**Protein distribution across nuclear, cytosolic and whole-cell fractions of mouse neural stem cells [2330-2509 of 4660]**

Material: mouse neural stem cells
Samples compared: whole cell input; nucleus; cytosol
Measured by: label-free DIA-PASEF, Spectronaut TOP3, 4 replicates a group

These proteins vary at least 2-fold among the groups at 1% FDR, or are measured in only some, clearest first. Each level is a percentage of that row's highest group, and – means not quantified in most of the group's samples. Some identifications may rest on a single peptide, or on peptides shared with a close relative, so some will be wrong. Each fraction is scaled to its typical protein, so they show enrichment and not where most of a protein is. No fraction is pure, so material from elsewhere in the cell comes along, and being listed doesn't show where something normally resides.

Transcription initiation factor TFIID subunit 2 (Taf2) | whole cell input = 33, nucleus = 100, cytosol = 34
Eukaryotic translation initiation factor 3 subunit L (Eif3l) | whole cell input = 63, nucleus = 28, cytosol = 100
Amino acid transporter heavy chain SLC3A2 (Slc3a2) | whole cell input = 42, nucleus = 100, cytosol = 26
Ribosomal L1 domain-containing protein 1 (Rsl1d1) | whole cell input = 28, nucleus = 100, cytosol = 21
F-box only protein 10 (Fbxo10) | whole cell input = 67, nucleus = 29, cytosol = 100
Activating molecule in BECN1-regulated autophagy protein 1 (Ambra1) | whole cell input = 58, nucleus = 26, cytosol = 100
Serine/threonine-protein phosphatase 2A 56 kDa regulatory subunit gamma isoform (Ppp2r5c) | whole cell input = 54, nucleus = 30, cytosol = 100
Large ribosomal subunit protein uL5 (Rpl11) | whole cell input = 54, nucleus = 29, cytosol = 100
Microtubule-associated protein RP/EB family member 1 (Mapre1) | whole cell input = 67, nucleus = 31, cytosol = 100
Ribosomal protein S6 kinase alpha-5 (Rps6ka5) | whole cell input = 65, nucleus = 24, cytosol = 100
Phosphorylase b kinase regulatory subunit alpha, skeletal muscle isoform (Phka1) | whole cell input = 42, nucleus = 19, cytosol = 100
PH domain leucine-rich repeat-containing protein phosphatase 1 (Phlpp1) | whole cell input = 71, nucleus = 22, cytosol = 100
Serum paraoxonase/arylesterase 2 (Pon2) | whole cell input = 77, nucleus = 100, cytosol = 20
MAP kinase-activated protein kinase 2 (Mapkapk2) | whole cell input = 53, nucleus = 13, cytosol = 100
RNA polymerase-associated protein CTR9 homolog (Ctr9) | whole cell input = 33, nucleus = 100, cytosol = 33
Transmembrane protein 132A (Tmem132a) | whole cell input = 44, nucleus = 100, cytosol = 28
Bifunctional peptidase and arginyl-hydroxylase JMJD5 (Kdm8) | whole cell input = 54, nucleus = 15, cytosol = 100
BOS complex subunit NOMO1 (Nomo1) | whole cell input = 83, nucleus = 100, cytosol = 19
Coatomer subunit gamma-2 (Copg2) | whole cell input = 73, nucleus = 31, cytosol = 100
Eukaryotic translation initiation factor 5B (Eif5b) | whole cell input = 56, nucleus = 34, cytosol = 100
Kinesin-like protein KIF18B (Kif18b) | whole cell input = 36, nucleus = 100, cytosol = 23
Serine/threonine-protein phosphatase 2A 55 kDa regulatory subunit B delta isoform (Ppp2r2d) | whole cell input = 45, nucleus = 13, cytosol = 100
Large ribosomal subunit protein eL43 (Rpl37a) | whole cell input = 56, nucleus = 26, cytosol = 100
General transcription and DNA repair factor IIH helicase/translocase subunit XPB (Ercc3) | whole cell input = 37, nucleus = 100, cytosol = 32
RNA-binding protein 34 (Rbm34) | whole cell input = 33, nucleus = 100, cytosol = 21
Coxsackievirus and adenovirus receptor homolog (Cxadr) | whole cell input = 48, nucleus = 100, cytosol = 28
Transcription elongation factor, mitochondrial (Tefm) | whole cell input = 44, nucleus = 100, cytosol = 26
Sarcoplasmic/endoplasmic reticulum calcium ATPase 2 (Atp2a2) | whole cell input = 94, nucleus = 100, cytosol = 22
Ubiquitin carboxyl-terminal hydrolase MINDY-2 (Mindy2) | whole cell input = 62, nucleus = 20, cytosol = 100
DNA-binding protein SATB1 (Satb1) | whole cell input = 26, nucleus = 100, cytosol = –
Squalene monooxygenase (Sqle) | whole cell input = 75, nucleus = 100, cytosol = 30
Lipase maturation factor 2 (Lmf2) | whole cell input = 100, nucleus = 100, cytosol = 20
Microprocessor complex subunit DGCR8 (Dgcr8) | whole cell input = 63, nucleus = 27, cytosol = 100
U2 small nuclear ribonucleoprotein A' (Snrpa1) | whole cell input = 35, nucleus = 100, cytosol = 38
Ran-binding protein 10 (Ranbp10) | whole cell input = 57, nucleus = 35, cytosol = 100
Stromal cell-derived factor 2-like protein 1 (Sdf2l1) | whole cell input = 65, nucleus = 21, cytosol = 100
Mitochondrial import inner membrane translocase subunit TIM16 (Pam16) | whole cell input = 40, nucleus = 100, cytosol = 27
DnaJ homolog subfamily A member 1 (Dnaja1) | whole cell input = 68, nucleus = 34, cytosol = 100
Pleckstrin homology domain-containing family A member 6 (Plekha6) | whole cell input = 43, nucleus = 100, cytosol = 26
Coatomer subunit alpha (Copa) | whole cell input = 62, nucleus = 33, cytosol = 100
Lysine-specific demethylase 6A (Kdm6a) | whole cell input = 46, nucleus = 100, cytosol = 32
Beta-1,4-galactosyltransferase 7 (B4galt7) | whole cell input = 19, nucleus = 100, cytosol = –
Polycomb group RING finger protein 1 (Pcgf1) | whole cell input = 25, nucleus = 100, cytosol = –
Polycomb complex protein BMI-1 (Bmi1) | whole cell input = 42, nucleus = 100, cytosol = 23
KH domain-containing RNA-binding protein QKI (Qki) | whole cell input = 47, nucleus = 100, cytosol = 32
Small ribosomal subunit protein uS13 (Rps18) | whole cell input = 60, nucleus = 29, cytosol = 100
DnaJ homolog subfamily B member 11 (Dnajb11) | whole cell input = 64, nucleus = 100, cytosol = 32
M-phase phosphoprotein 8 (Mphosph8) | whole cell input = 29, nucleus = 100, cytosol = 31
Denticleless protein homolog (Dtl) | whole cell input = 66, nucleus = 33, cytosol = 100
Peroxisomal membrane protein PEX14 (Pex14) | whole cell input = 54, nucleus = 100, cytosol = 29
Splicing factor 3B subunit 4 (Sf3b4) | whole cell input = 31, nucleus = 100, cytosol = 30
CDGSH iron-sulfur domain-containing protein 2 (Cisd2) | whole cell input = 85, nucleus = 100, cytosol = 17
Laminin subunit alpha-4 (Lama4) | whole cell input = 34, nucleus = 100, cytosol = 27
Ferrochelatase, mitochondrial (Fech) | whole cell input = 73, nucleus = 100, cytosol = 23
Serine/threonine-protein kinase Nek1 (Nek1) | whole cell input = 60, nucleus = 29, cytosol = 100
Microtubule nucleation factor SSNA1 (Ssna1) | whole cell input = 68, nucleus = 19, cytosol = 100
N-alpha-acetyltransferase 30 (Naa30) | whole cell input = 67, nucleus = 33, cytosol = 100
Testis-expressed protein 10 (Tex10) | whole cell input = 38, nucleus = 100, cytosol = 25
Eukaryotic translation initiation factor 2 subunit 1 (Eif2s1) | whole cell input = 56, nucleus = 29, cytosol = 100
Calmodulin-lysine N-methyltransferase (Camkmt) | whole cell input = 78, nucleus = 22, cytosol = 100
Non-structural maintenance of chromosomes element 1 homolog (Nsmce1) | whole cell input = 40, nucleus = 100, cytosol = 31
Armadillo repeat-containing protein 6 (Armc6) | whole cell input = 75, nucleus = 23, cytosol = 100
SCY1-like protein 2 (Scyl2) | whole cell input = 100, nucleus = 43, cytosol = 21
Palmitoyltransferase ZDHHC18 (Zdhhc18) | whole cell input = 46, nucleus = 100, cytosol = 16
General vesicular transport factor p115 (Uso1) | whole cell input = 88, nucleus = 35, cytosol = 100
ATP-dependent RNA helicase SUPV3L1, mitochondrial (Supv3l1) | whole cell input = 43, nucleus = 100, cytosol = 28
AP-3 complex subunit beta-2 (Ap3b2) | whole cell input = 100, nucleus = 28, cytosol = 97
Homeobox protein Meis3 (Meis3) | whole cell input = 31, nucleus = 100, cytosol = 19
G-protein coupled receptor-associated sorting protein 2 (Gprasp2) | whole cell input = 76, nucleus = 27, cytosol = 100
Phosphorylase b kinase regulatory subunit beta (Phkb) | whole cell input = 69, nucleus = 24, cytosol = 100
Coiled-coil domain-containing protein 117 (Ccdc117) | whole cell input = 22, nucleus = 100, cytosol = 43
Choline/ethanolamine kinase (Chkb) | whole cell input = 58, nucleus = 16, cytosol = 100
Kin of IRRE-like protein 1 (Kirrel1) | whole cell input = 44, nucleus = 100, cytosol = 25
Transmembrane protein 128 (Tmem128) | whole cell input = 100, nucleus = 71, cytosol = 19
Long-chain fatty acid transport protein 3 (Slc27a3) | whole cell input = 65, nucleus = 100, cytosol = 27
U4/U6.U5 tri-snRNP-associated protein 1 (Sart1) | whole cell input = 36, nucleus = 100, cytosol = 32
Holliday junction recognition protein (Hjurp) | whole cell input = 79, nucleus = 29, cytosol = 100
Chromobox protein homolog 3 (Cbx3) | whole cell input = 26, nucleus = 100, cytosol = 41
Dual specificity protein phosphatase 12 (Dusp12) | whole cell input = 34, nucleus = 17, cytosol = 100
Tripartite motif-containing protein 2 (Trim2) | whole cell input = 66, nucleus = 30, cytosol = 100
PDZ and LIM domain protein 7 (Pdlim7) | whole cell input = 63, nucleus = 100, cytosol = 30
Serine palmitoyltransferase 2 (Sptlc2) | whole cell input = 73, nucleus = 100, cytosol = 25
Adipocyte plasma membrane-associated protein (Apmap) | whole cell input = 75, nucleus = 100, cytosol = 21
Activating signal cointegrator 1 complex subunit 3 (Ascc3) | whole cell input = 64, nucleus = 31, cytosol = 100
Histone lysine acetyltransferase CREBBP (Crebbp) | whole cell input = 48, nucleus = 100, cytosol = 31
KH domain-containing, RNA-binding, signal transduction-associated protein 2 (Khdrbs2) | whole cell input = 14, nucleus = 100, cytosol = –
Paired amphipathic helix protein Sin3b (Sin3b) | whole cell input = 43, nucleus = 100, cytosol = 29
Uncharacterized protein C9orf85 homolog (Q9CQ90) | whole cell input = 63, nucleus = 31, cytosol = 100
Crooked neck-like protein 1 (Crnkl1) | whole cell input = 31, nucleus = 100, cytosol = 31
NAD-dependent protein deacylase sirtuin-5, mitochondrial (Sirt5) | whole cell input = 68, nucleus = 32, cytosol = 100
DnaJ homolog subfamily C member 2 (Dnajc2) | whole cell input = 57, nucleus = 32, cytosol = 100
Peptidyl-prolyl cis-trans isomerase FKBP8 (Fkbp8) | whole cell input = 67, nucleus = 100, cytosol = 29
Syntaxin-binding protein 3 (Stxbp3) | whole cell input = 67, nucleus = 100, cytosol = 33
Cell surface hyaluronidase (Cemip2) | whole cell input = 45, nucleus = 100, cytosol = 30
DDB1- and CUL4-associated factor 15 (Dcaf15) | whole cell input = 53, nucleus = 19, cytosol = 100
COMM domain-containing protein 10 (Commd10) | whole cell input = 82, nucleus = 27, cytosol = 100
Leukocyte receptor cluster member 8 homolog (Leng8) | whole cell input = 47, nucleus = 100, cytosol = 32
Laminin subunit beta-2 (Lamb2) | whole cell input = 66, nucleus = 100, cytosol = 32
Large ribosomal subunit protein uL16 (Rpl10) | whole cell input = 59, nucleus = 32, cytosol = 100
B-cell CLL/lymphoma 7 protein family member B (Bcl7b) | whole cell input = 33, nucleus = 100, cytosol = 20
Ankyrin repeat domain-containing protein 17 (Ankrd17) | whole cell input = 99, nucleus = 32, cytosol = 100
Receptor-type tyrosine-protein phosphatase S (Ptprs) | whole cell input = 46, nucleus = 100, cytosol = 32
Tumor protein D52 (Tpd52) | whole cell input = 90, nucleus = 31, cytosol = 100
Catenin beta-1 (Ctnnb1) | whole cell input = 42, nucleus = 100, cytosol = 25
RNA-binding region-containing protein 3 (Rnpc3) | whole cell input = 27, nucleus = 100, cytosol = 27
E3 SUMO-protein ligase ZNF451 (Znf451) | whole cell input = 28, nucleus = 100, cytosol = 34
Mucolipin-3 (Mcoln3) | whole cell input = 51, nucleus = 100, cytosol = 26
Active breakpoint cluster region-related protein (Abr) | whole cell input = 85, nucleus = 30, cytosol = 100
Spermatid perinuclear RNA-binding protein (Strbp) | whole cell input = 41, nucleus = 100, cytosol = 33
RNA-binding protein Nova-1 (Nova1) | whole cell input = 45, nucleus = 100, cytosol = 32
Large ribosomal subunit protein eL14 (Rpl14) | whole cell input = 55, nucleus = 26, cytosol = 100
Polycomb group protein ASXL1 (Asxl1) | whole cell input = 61, nucleus = 30, cytosol = 100
Ribonuclease H2 subunit A (Rnaseh2a) | whole cell input = 78, nucleus = 33, cytosol = 100
Protein OS-9 (Os9) | whole cell input = 75, nucleus = 100, cytosol = 19
Zinc finger HIT domain-containing protein 1 (Znhit1) | whole cell input = 14, nucleus = 100, cytosol = 12
Chitobiosyldiphosphodolichol beta-mannosyltransferase (Alg1) | whole cell input = 50, nucleus = 100, cytosol = 10
Guanidinoacetate N-methyltransferase (Gamt) | whole cell input = 62, nucleus = 21, cytosol = 100
Mdm2-binding protein (Mtbp) | whole cell input = 44, nucleus = 100, cytosol = 27
Ribosome-binding protein 1 (Rrbp1) | whole cell input = 66, nucleus = 100, cytosol = 24
Heterogeneous nuclear ribonucleoprotein A/B (Hnrnpab) | whole cell input = 29, nucleus = 100, cytosol = 41
Transcription initiation factor TFIID subunit 12 (Taf12) | whole cell input = 40, nucleus = 100, cytosol = 30
Protein O-mannose kinase (Pomk) | whole cell input = 91, nucleus = 100, cytosol = 27
ER lumen protein-retaining receptor 2 (Kdelr2) | whole cell input = 32, nucleus = 100, cytosol = 38
Zinc fingers and homeoboxes protein 2 (Zhx2) | whole cell input = 46, nucleus = 100, cytosol = 28
Nonsense-mediated mRNA decay factor SMG8 (Smg8) | whole cell input = 66, nucleus = 29, cytosol = 100
Zinc finger protein 821 (Znf821) | whole cell input = 25, nucleus = 100, cytosol = 24
INO80 complex subunit B (Ino80b) | whole cell input = 30, nucleus = 100, cytosol = 47
Patatin-like phospholipase domain-containing protein 6 (Pnpla6) | whole cell input = 64, nucleus = 100, cytosol = 24
Aurora kinase B (Aurkb) | whole cell input = 27, nucleus = 100, cytosol = 34
PACRG-like protein (Pacrgl) | whole cell input = 32, nucleus = 100, cytosol = 22
Elongation factor-like GTPase 1 (Efl1) | whole cell input = 60, nucleus = 32, cytosol = 100
Aminopeptidase RNPEPL1 (Rnpepl1) | whole cell input = 46, nucleus = –, cytosol = 100
Small ubiquitin-related modifier 1 (Sumo1) | whole cell input = 45, nucleus = 100, cytosol = 26
Transcription factor Sp8 (Sp8) | whole cell input = 43, nucleus = 100, cytosol = 19
Zinc finger protein 318 (Znf318) | whole cell input = 43, nucleus = 100, cytosol = 27
Inositol polyphosphate 1-phosphatase (Inpp1) | whole cell input = 55, nucleus = 26, cytosol = 100
Zinc finger CCCH domain-containing protein 15 (Zc3h15) | whole cell input = 63, nucleus = 33, cytosol = 100
Conserved oligomeric Golgi complex subunit 7 (Cog7) | whole cell input = 78, nucleus = 26, cytosol = 100
Protein PRRC2A (Prrc2a) | whole cell input = 70, nucleus = 34, cytosol = 100
2,4-dienoyl-CoA reductase [(3E)-enoyl-CoA-producing], mitochondrial (Decr1) | whole cell input = 38, nucleus = 100, cytosol = 27
Laminin subunit alpha-2 (Lama2) | whole cell input = 51, nucleus = 29, cytosol = 100
Breast cancer metastasis-suppressor 1-like protein (Brms1l) | whole cell input = 42, nucleus = 100, cytosol = 28
Heterogeneous nuclear ribonucleoprotein Q (Syncrip) | whole cell input = 31, nucleus = 100, cytosol = 53
Probable ATP-dependent RNA helicase DDX6 (Ddx6) | whole cell input = 67, nucleus = 33, cytosol = 100
A-kinase anchor protein 12 (Akap12) | whole cell input = 83, nucleus = 30, cytosol = 100
General transcription factor IIH subunit 3 (Gtf2h3) | whole cell input = 36, nucleus = 100, cytosol = 29
Transcription termination factor 2 (Ttf2) | whole cell input = 50, nucleus = 100, cytosol = 23
Peptidylprolyl isomerase domain and WD repeat-containing protein 1 (Ppwd1) | whole cell input = 31, nucleus = 100, cytosol = 39
NEDD4-binding protein 1 (N4bp1) | whole cell input = 83, nucleus = 31, cytosol = 100
Cytosol aminopeptidase (Lap3) | whole cell input = 63, nucleus = 25, cytosol = 100
Required for excision 1-B domain-containing protein (Rex1bd) | whole cell input = 68, nucleus = 23, cytosol = 100
Transcription factor 12 (Tcf12) | whole cell input = 97, nucleus = 100, cytosol = 35
Disco-interacting protein 2 homolog B (Dip2b) | whole cell input = 72, nucleus = 34, cytosol = 100
Torsin-1A (Tor1a) | whole cell input = 99, nucleus = 100, cytosol = 28
Membrane-associated progesterone receptor component 2 (Pgrmc2) | whole cell input = 92, nucleus = 100, cytosol = 25
Centromere protein X (Cenpx) | whole cell input = 22, nucleus = 100, cytosol = 34
Coiled-coil domain-containing protein 137 (Ccdc137) | whole cell input = 36, nucleus = 100, cytosol = 26
Signal-induced proliferation-associated protein 1 (Sipa1) | whole cell input = 47, nucleus = 100, cytosol = 24
Large ribosomal subunit protein eL19 (Rpl19) | whole cell input = 49, nucleus = 29, cytosol = 100
Dihydropyrimidinase-related protein 4 (Dpysl4) | whole cell input = 84, nucleus = 30, cytosol = 100
FRAS1-related extracellular matrix protein 2 (Frem2) | whole cell input = 70, nucleus = 21, cytosol = 100
Tumor necrosis factor alpha-induced protein 8-like protein 1 (Tnfaip8l1) | whole cell input = 53, nucleus = 22, cytosol = 100
Sentrin-specific protease 2 (Senp2) | whole cell input = 34, nucleus = 100, cytosol = 25
CTTNBP2 N-terminal-like protein (Cttnbp2nl) | whole cell input = 83, nucleus = 31, cytosol = 100
Integrator complex subunit 4 (Ints4) | whole cell input = 45, nucleus = 100, cytosol = 25
Transcription factor COE3 (Ebf3) | whole cell input = 24, nucleus = 100, cytosol = 34
Zinc finger protein 24 (Znf24) | whole cell input = 37, nucleus = 100, cytosol = 30
Striatin-interacting protein 1 (Strip1) | whole cell input = 85, nucleus = 35, cytosol = 100
Trans-1,2-dihydrobenzene-1,2-diol dehydrogenase (Dhdh) | whole cell input = 54, nucleus = 27, cytosol = 100
COP9 signalosome complex subunit 2 (Cops2) | whole cell input = 60, nucleus = 32, cytosol = 100
DNA replication complex GINS protein PSF3 (Gins3) | whole cell input = 49, nucleus = 26, cytosol = 100
Erbin (Erbin) | whole cell input = 78, nucleus = 100, cytosol = 30
CXXC-type zinc finger protein 1 (Cxxc1) | whole cell input = 44, nucleus = 100, cytosol = 33
Protein KTI12 homolog (Kti12) | whole cell input = 93, nucleus = 35, cytosol = 100
Pseudouridylate synthase PUS7L (Pus7l) | whole cell input = 53, nucleus = 28, cytosol = 100
Mediator of RNA polymerase II transcription subunit 8 (Med8) | whole cell input = 41, nucleus = 100, cytosol = 27
PHD finger protein 12 (Phf12) | whole cell input = 29, nucleus = 100, cytosol = 24
VPS35 endosomal protein-sorting factor-like (Vps35l) | whole cell input = 73, nucleus = 29, cytosol = 100
COMM domain-containing protein 6 (Commd6) | whole cell input = 63, nucleus = 23, cytosol = 100
Rho guanine nucleotide exchange factor 10 (Arhgef10) | whole cell input = 66, nucleus = 24, cytosol = 100